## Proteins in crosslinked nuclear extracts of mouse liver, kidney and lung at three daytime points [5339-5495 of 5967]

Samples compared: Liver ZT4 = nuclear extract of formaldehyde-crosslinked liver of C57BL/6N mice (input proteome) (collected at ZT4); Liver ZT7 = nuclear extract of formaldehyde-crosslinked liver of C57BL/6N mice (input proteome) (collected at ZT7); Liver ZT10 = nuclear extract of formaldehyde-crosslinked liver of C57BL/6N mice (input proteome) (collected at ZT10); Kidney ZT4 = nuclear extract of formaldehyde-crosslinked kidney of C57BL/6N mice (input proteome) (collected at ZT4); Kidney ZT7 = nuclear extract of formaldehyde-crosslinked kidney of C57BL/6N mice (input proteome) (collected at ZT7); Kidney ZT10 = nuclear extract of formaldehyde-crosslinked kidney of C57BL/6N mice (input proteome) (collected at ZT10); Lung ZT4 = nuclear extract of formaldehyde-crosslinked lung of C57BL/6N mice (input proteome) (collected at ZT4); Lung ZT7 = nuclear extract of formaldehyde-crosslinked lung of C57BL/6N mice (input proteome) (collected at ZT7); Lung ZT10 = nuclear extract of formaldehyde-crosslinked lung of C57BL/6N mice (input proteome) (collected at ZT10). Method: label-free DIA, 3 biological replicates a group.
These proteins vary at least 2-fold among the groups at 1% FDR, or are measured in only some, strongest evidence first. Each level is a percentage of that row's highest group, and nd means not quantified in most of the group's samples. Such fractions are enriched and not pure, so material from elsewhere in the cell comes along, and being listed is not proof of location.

gene	accession	name	Liver ZT4	Liver ZT7	Liver ZT10	Kidney ZT4	Kidney ZT7	Kidney ZT10	Lung ZT4	Lung ZT7	Lung ZT10
Gtf2e1	Q9D0D5	General transcription factor IIE subunit 1	58	100	40	55	42	39	37	41	34
Fam20c	Q5MJS3	Extracellular serine/threonine protein kinase FAM20C	43	66	100	37	52	61	nd	nd	nd
Sec24b	Q80ZX0	Sec24 related gene family, member B (S. cerevisiae)	34	47	58	35	46	80	72	76	100
Scoc	Q78YZ6	Short coiled-coil protein	56	nd	44	91	70	35	80	100	68
Atg2a	Q6P4T0	Autophagy-related protein 2 homolog A	63	78	100	nd	30	54	47	34	44
Fabp2	P55050	Fatty acid-binding protein, intestinal	58	58	100	nd	nd	nd	nd	nd	nd
Pelp1	Q9DBD5	Proline-, glutamic acid- and leucine-rich protein 1	99	100	61	45	61	60	46	43	56
Zranb2	Q9R020	Zinc finger Ran-binding domain-containing protein 2	59	88	36	95	100	36	41	46	63
Abcd4	O89016	Lysosomal cobalamin transporter ABCD4	nd	nd	nd	nd	33	100	nd	38	43
Ccdc97	Q9DBT3	Coiled-coil domain-containing protein 97	86	100	77	81	90	34	59	57	48
Ar	P19091	Androgen receptor	nd	nd	39	76	100	57	nd	nd	nd
Exoc1	Q8R3S6	Exocyst complex component 1	43	54	54	64	83	100	82	77	89
Mettl13	Q91YR5	eEF1A lysine and N-terminal methyltransferase	66	81	100	44	43	84	44	45	41
Mri1	Q9CQT1	Methylthioribose-1-phosphate isomerase	54	54	100	44	63	57	62	68	45
Ermp1	Q3UVK0	Endoplasmic reticulum metallopeptidase 1	35	36	46	43	38	100	42	47	50
Npc1	O35604	NPC intracellular cholesterol transporter 1	62	100	95	nd	nd	32	76	86	71
C4b	P01029	Complement C4-B	58	70	84	91	73	48	96	92	100
Eif2s1	Q6ZWX6	Eukaryotic translation initiation factor 2 subunit 1	62	100	98	45	56	68	56	57	49
Hnrnpf	Q9Z2X1	Heterogeneous nuclear ribonucleoprotein F	91	100	57	73	79	41	51	51	46
Nufip2	Q5F2E7	FMR1-interacting protein NUFIP2	71	100	47	66	62	37	37	40	55
Nudcd2	Q9CQ48	NudC domain-containing protein 2	82	84	89	100	93	67	69	64	36
Slc13a1	Q9JHI4	Solute carrier family 13 member 1	nd	nd	nd	34	39	100	nd	nd	nd
Rbm12	Q8R4X3	RNA-binding protein 12	95	60	74	86	99	49	100	83	90
Mmtag2	Q99LX5	Multiple myeloma tumor-associated protein 2 homolog	100	85	60	100	96	47	52	46	73
Nup43	P59235	Nucleoporin Nup43	80	100	38	100	82	49	45	41	41
Myo18a	Q9JMH9	Unconventional myosin-XVIIIa	88	100	72	69	83	79	56	49	79
Tmem106b	Q80X71	Transmembrane protein 106B	37	40	43	51	46	56	50	72	100
P2rx4	Q9JJX6	P2X purinoceptor 4	48	45	60	57	45	76	100	82	60
Hyou1	Q9JKR6	Hypoxia up-regulated protein 1	80	65	75	76	42	43	79	100	58
Commd5	Q8R395	COMM domain-containing protein 5	41	100	36	97	68	71	35	68	38
Amotl1	Q9D4H4	Angiomotin-like protein 1	nd	nd	nd	nd	40	nd	62	70	100
Fyttd1	Q91Z49	UAP56-interacting factor	85	100	61	57	80	98	nd	35	44
Arpp19	P56212	cAMP-regulated phosphoprotein 19	57	35	43	100	80	47	69	88	47
Actr6	Q9D864	Actin-related protein 6	nd	nd	100	32	57	97	nd	nd	100
Egf	P01132	Pro-epidermal growth factor	nd	nd	nd	36	44	100	nd	nd	nd
Zpr1	Q62384	Zinc finger protein ZPR1	51	68	52	100	94	42	55	56	37
Q8C5K5	Q8C5K5	Uncharacterized protein CXorf38 homolog	41	63	52	80	77	74	100	82	78
Psma7	Q9Z2U0	Proteasome subunit alpha type-7	68	47	100	50	46	50	69	92	70
Pvalb	P32848	Parvalbumin alpha	nd	18	65	100	54	43	74	nd	21
Exosc5	Q9CRA8	Exosome complex component RRP46	95	100	71	58	59	50	74	57	63
Ercc1	P07903	DNA excision repair protein ERCC-1	46	53	35	67	78	72	89	92	100
Tmem65	Q4VAE3	Transmembrane protein 65	nd	nd	nd	63	40	54	100	100	67
Zmpste24	Q80W54	CAAX prenyl protease 1 homolog	31	55	53	44	61	87	88	100	84
Ccdc13	D3YV10	Coiled-coil domain-containing protein 13	nd	nd	nd	nd	nd	nd	85	49	100
Rnf25	Q9QZR0	E3 ubiquitin-protein ligase RNF25	87	86	72	86	100	35	68	71	54
Smarcc2	Q6PDG5	SWI/SNF complex subunit SMARCC2	85	91	44	100	97	52	78	71	96
Lsm4	Q9QXA5	U6 snRNA-associated Sm-like protein LSm4	81	64	45	100	89	37	46	38	45
Ctnnal1	O88327	Alpha-catulin	nd	nd	100	43	38	71	41	31	47
Qpctl	Q8BH73	Glutaminyl-peptide cyclotransferase-like protein	75	100	74	43	36	nd	35	50	44
Yju2	Q9D6J3	Splicing factor YJU2	nd	49	75	100	45	nd	34	nd	nd
Clcnkb	Q9WUB6	Chloride channel protein ClC-Kb	nd	nd	nd	46	59	100	nd	nd	nd
Chga	P26339	Chromogranin-A	nd	nd	nd	100	35	nd	nd	nd	nd
Lman2	Q9DBH5	Vesicular integral-membrane protein VIP36	100	54	91	75	50	73	66	80	48
Proz	Q9CQW3	Vitamin K-dependent protein Z	96	100	86	35	nd	nd	46	53	nd
Virma	A2AIV2	Protein virilizer homolog	92	100	45	67	76	86	59	48	65
Tsr2	Q8C8T8	Pre-rRNA-processing protein TSR2 homolog	62	31	36	88	81	46	77	100	45
Cx3cl1	O35188	Fractalkine	nd	nd	nd	100	100	39	60	53	63
Bbx	Q8VBW5	HMG box transcription factor BBX	76	43	nd	69	100	53	nd	nd	nd
Parvg	Q9ERD8	Gamma-parvin	36	nd	nd	nd	38	nd	100	86	59
Exosc8	Q9D753	Exosome complex component RRP43	73	100	60	56	64	39	74	62	71
Mvd	Q99JF5	Diphosphomevalonate decarboxylase	46	42	87	49	57	100	39	42	nd
Rad23b	P54728	UV excision repair protein RAD23 homolog B	64	69	84	72	64	35	83	100	65
Tmem19	Q91W52	Transmembrane protein 19	45	51	88	53	36	100	nd	nd	nd
Hdac2	P70288	Histone deacetylase 2	48	58	41	48	69	57	86	95	100
Nudt16	Q6P3D0	U8 snoRNA-decapping enzyme	87	100	65	63	40	53	63	72	46
Rbks	Q8R1Q9	Ribokinase	55	39	76	43	67	74	nd	100	nd
Adcy6	Q01341	Adenylate cyclase type 6	nd	31	nd	49	47	100	59	59	69
Prcp	Q7TMR0	Lysosomal Pro-X carboxypeptidase	60	49	70	100	64	83	63	94	53
Pnpla2	Q8BJ56	Patatin-like phospholipase domain-containing protein 2	nd	nd	nd	39	62	100	59	49	52
Usp20	Q8C6M1	Ubiquitin carboxyl-terminal hydrolase 20	nd	nd	nd	nd	40	100	nd	nd	nd
Cisd2	Q9CQB5	CDGSH iron-sulfur domain-containing protein 2	71	62	46	100	61	52	46	46	32
Tsr1	Q5SWD9	Pre-rRNA-processing protein TSR1 homolog	74	100	86	40	38	49	35	34	45
Nsmce4a	G3XA30	Non-structural maintenance of chromosomes element 4	83	100	42	90	77	45	52	42	67
Cdk5rap2	Q8K389	CDK5 regulatory subunit-associated protein 2	nd	nd	nd	35	76	50	65	44	100
L1cam	P11627	Neural cell adhesion molecule L1	nd	nd	nd	100	78	39	39	nd	41
Gosr1	O88630	Golgi SNAP receptor complex member 1	45	43	62	100	69	79	50	45	50
Selenos	Q9BCZ4	Selenoprotein S	61	43	35	37	40	37	82	48	100
Cyp3a11	Q64459	Cytochrome P450 3A11	43	36	51	34	100	nd	nd	nd	nd
Gpld1	O70362	Phosphatidylinositol-glycan-specific phospholipase D	63	66	100	48	36	nd	68	79	50
Gckr	Q91X44	Glucokinase regulatory protein	49	54	100	nd	nd	nd	21	nd	nd
Nfxl1	E9Q8I7	Nuclear transcription factor, X-box binding-like 1	56	100	86	32	32	45	47	36	59
Vps33b	P59016	Vacuolar protein sorting-associated protein 33B	36	51	41	45	63	97	70	77	100
Gpaa1	Q9WTK3	GPI-anchor transamidase component GPAA1	37	44	39	37	32	100	60	71	46
Hnf4a	P49698	Hepatocyte nuclear factor 4-alpha	68	100	44	51	61	59	nd	nd	nd
Uap1	Q91YN5	UDP-N-acetylhexosamine pyrophosphorylase	47	54	83	38	41	52	65	100	40
Tex10	Q3URQ0	Testis-expressed protein 10	79	100	52	34	57	61	36	34	57
Zfpl1	Q9DB43	Zinc finger protein-like 1	60	90	50	100	68	71	52	55	56
Ddx41	Q91VN6	Probable ATP-dependent RNA helicase DDX41	74	100	59	53	62	78	35	41	53
Smarcd3	Q6P9Z1	SWI/SNF-related matrix-associated actin-dependent regulator of chromatin subfamily D member 3	nd	nd	nd	80	100	87	54	47	55
Tctn3	Q8R2Q6	Tectonic-3	nd	nd	nd	74	38	34	60	68	100
Kat7	Q5SVQ0	Histone acetyltransferase KAT7	50	71	44	81	74	99	77	75	100
Rbm6	S4R1W5	RNA binding motif protein 6	93	100	43	91	100	63	53	53	65
Cacybp	Q9CXW3	Calcyclin-binding protein	52	43	69	57	54	45	84	100	63
Chmp5	Q9D7S9	Charged multivesicular body protein 5	46	40	72	99	80	60	92	100	70
Jund	P15066	Transcription factor JunD	78	33	75	49	74	41	89	72	100
Znf830	Q8R1N0	Zinc finger protein 830	78	76	40	97	100	60	40	42	59
Acot1	O55137	Acyl-coenzyme A thioesterase 1	57	35	91	60	100	73	41	73	39
Fam8a1	Q3URQ4	Family with sequence similarity 8, member A1	78	49	100	55	42	70	63	58	43
Gm42715	A0A087WNL7	Isoform of A0A087WQ44, Snf2-related CREBBP activator protein	94	100	44	47	68	48	52	43	61
Rfc4	Q99J62	Replication factor C subunit 4	87	100	86	54	92	45	84	60	74
Scaf11	E9PZM7	SR-related CTD-associated factor 11	100	97	39	90	100	36	49	47	62
Denr	Q9CQJ6	Density-regulated protein	100	74	100	64	61	48	59	55	47
Tbca	P48428	Tubulin-specific chaperone A	43	37	58	100	72	38	54	55	41
Msl1	Q6PDM1	Male-specific lethal 1 homolog	79	69	50	44	100	51	58	46	96
Igfbp3	P47878	Insulin-like growth factor-binding protein 3	nd	nd	nd	100	96	64	55	44	59
Odf2	A3KGV1	Outer dense fiber protein 2	nd	10	nd	nd	38	32	63	27	100
Homer1	Q9Z2Y3	Homer protein homolog 1	78	89	51	100	83	55	39	47	42
Aagab	Q8R2R3	Alpha- and gamma-adaptin-binding protein p34	63	62	100	85	85	66	85	71	35
Hmgb3	O54879	High mobility group protein B3	65	45	41	100	87	67	56	55	50
Pex16	Q91XC9	Peroxisomal membrane protein PEX16	75	95	100	41	52	69	nd	nd	nd
Zc3h12c	Q5DTV4	Probable ribonuclease ZC3H12C	nd	nd	nd	60	100	34	nd	78	88
Msh2	P43247	DNA mismatch repair protein Msh2	77	77	83	42	50	97	100	69	83
Bbs9	Q811G0	Protein PTHB1	nd	nd	nd	nd	nd	100	44	37	40
Ugt8	Q64676	2-hydroxyacylsphingosine 1-beta-galactosyltransferase	nd	nd	nd	65	100	38	nd	nd	nd
Kcnq1	P97414	Potassium voltage-gated channel subfamily KQT member 1	nd	nd	nd	33	nd	35	100	nd	nd
Notch2	O35516	Neurogenic locus notch homolog protein 2	70	100	41	62	46	35	69	71	66
Myom1	Q62234	Myomesin-1	nd	nd	15	nd	nd	26	100	nd	28
Map3k5	O35099	Mitogen-activated protein kinase kinase kinase 5	32	40	53	53	52	100	38	36	44
Sephs1	Q8BH69	Selenide, water dikinase 1	71	52	83	64	73	47	88	100	69
Slc25a25	A2ASZ8	Mitochondrial adenyl nucleotide antiporter SLC25A25	82	85	100	70	55	64	nd	47	nd
Ormdl2	Q9CQZ0	ORM1-like protein 2	83	100	89	nd	37	69	48	56	nd
Dysf	Q9ESD7	Dysferlin	34	47	48	71	77	95	76	63	100
Brcc3	P46737	Lys-63-specific deubiquitinase BRCC36	43	66	76	44	51	100	59	57	56
Hpf1	Q8CFE2	Histone PARylation factor 1	41	49	63	72	80	100	97	93	74
Psmc3	O88685	26S proteasome regulatory subunit 6A	70	57	100	69	73	48	70	70	54
Fam50a	Q9WV03	Protein FAM50A	66	82	44	100	70	56	40	40	34
Pdcd5	P56812	Programmed cell death protein 5	47	43	65	67	71	42	76	100	63
Ints2	Q80UK8	Integrator complex subunit 2	83	100	64	49	48	67	37	33	69
Lamp2	P17047	Lysosome-associated membrane glycoprotein 2	100	53	84	88	66	63	51	59	39
Psmc2	P46471	26S proteasome regulatory subunit 7	64	48	100	35	44	59	63	56	54
Psma2	P49722	Proteasome subunit alpha type-2	49	60	97	50	50	72	78	100	71
Nudc	O35685	Nuclear migration protein nudC	47	49	49	83	64	40	95	100	70
Nadsyn1	Q711T7	Glutamine-dependent NAD(+) synthetase	nd	83	64	nd	33	100	nd	nd	nd
Pitpnc1	Q8K4R4	Cytoplasmic phosphatidylinositol transfer protein 1	37	62	54	35	36	100	56	62	42
Smarce1	O54941	SWI/SNF-related matrix-associated actin-dependent regulator of chromatin subfamily E member 1	83	79	37	100	99	53	69	56	64
Atg3	Q9CPX6	Ubiquitin-like-conjugating enzyme ATG3	69	72	84	100	75	38	61	70	39
Alg10b	Q3UGP8	Dol-P-Glc:Glc(2)Man(9)GlcNAc(2)-PP-Dol alpha-1,2-glucosyltransferase	45	75	90	33	49	100	72	47	87
Ncor1	Q60974	Nuclear receptor corepressor 1	87	100	42	70	82	45	55	49	58
Dnajc7	Q9QYI3	DnaJ homolog subfamily C member 7	89	88	100	63	58	49	71	60	64
Eif4enif1	Q9EST3	Eukaryotic translation initiation factor 4E transporter	63	61	56	54	61	47	73	79	100
Yod1	Q8CB27	Ubiquitin thioesterase OTU1	68	88	67	54	47	42	100	92	93
Rassf1	Q99MK9	Ras association domain-containing protein 1	nd	nd	46	63	82	64	98	98	100
Anp32b	Q9EST5	Acidic leucine-rich nuclear phosphoprotein 32 family member B	56	35	48	61	56	49	99	100	60
Frg1	P97376	Protein FRG1	65	81	46	63	57	64	81	92	100
Psma5	Q9Z2U1	Proteasome subunit alpha type-5	70	52	86	51	51	41	82	100	67
Vps45	P97390	Vacuolar protein sorting-associated protein 45	40	61	60	47	51	100	87	79	96
Sap30bp	Q02614	SAP30-binding protein	90	100	38	89	82	40	46	41	46
Cfap97	Q6ZPR1	Cilia- and flagella-associated protein 97	nd	34	45	100	60	nd	74	58	88
Cdc42bpb	Q7TT50	Serine/threonine-protein kinase MRCK beta	53	77	69	36	45	63	66	64	100
Angel2	Q8K1C0	Protein angel homolog 2	nd	nd	40	60	60	100	68	98	81
Dmxl2	Q8BPN8	DmX-like protein 2	nd	37	nd	34	44	100	nd	nd	nd
Parp1	P11103	Poly [ADP-ribose] polymerase 1	93	100	88	41	53	69	58	57	83
Glrx	Q9QUH0	Glutaredoxin-1	50	44	67	77	80	39	100	99	55
Lypla2	Q9WTL7	Acyl-protein thioesterase 2	58	74	100	84	99	57	65	58	44
Eif3i	Q9QZD9	Eukaryotic translation initiation factor 3 subunit I	70	100	76	77	61	66	56	60	45
Treh	Q9JLT2	Trehalase	nd	nd	nd	100	93	42	nd	nd	nd
Cyp2d12	B7ZP10	Isoform of Q8BVD2, Cyp2d12 protein	nd	nd	nd	62	34	100	nd	nd	nd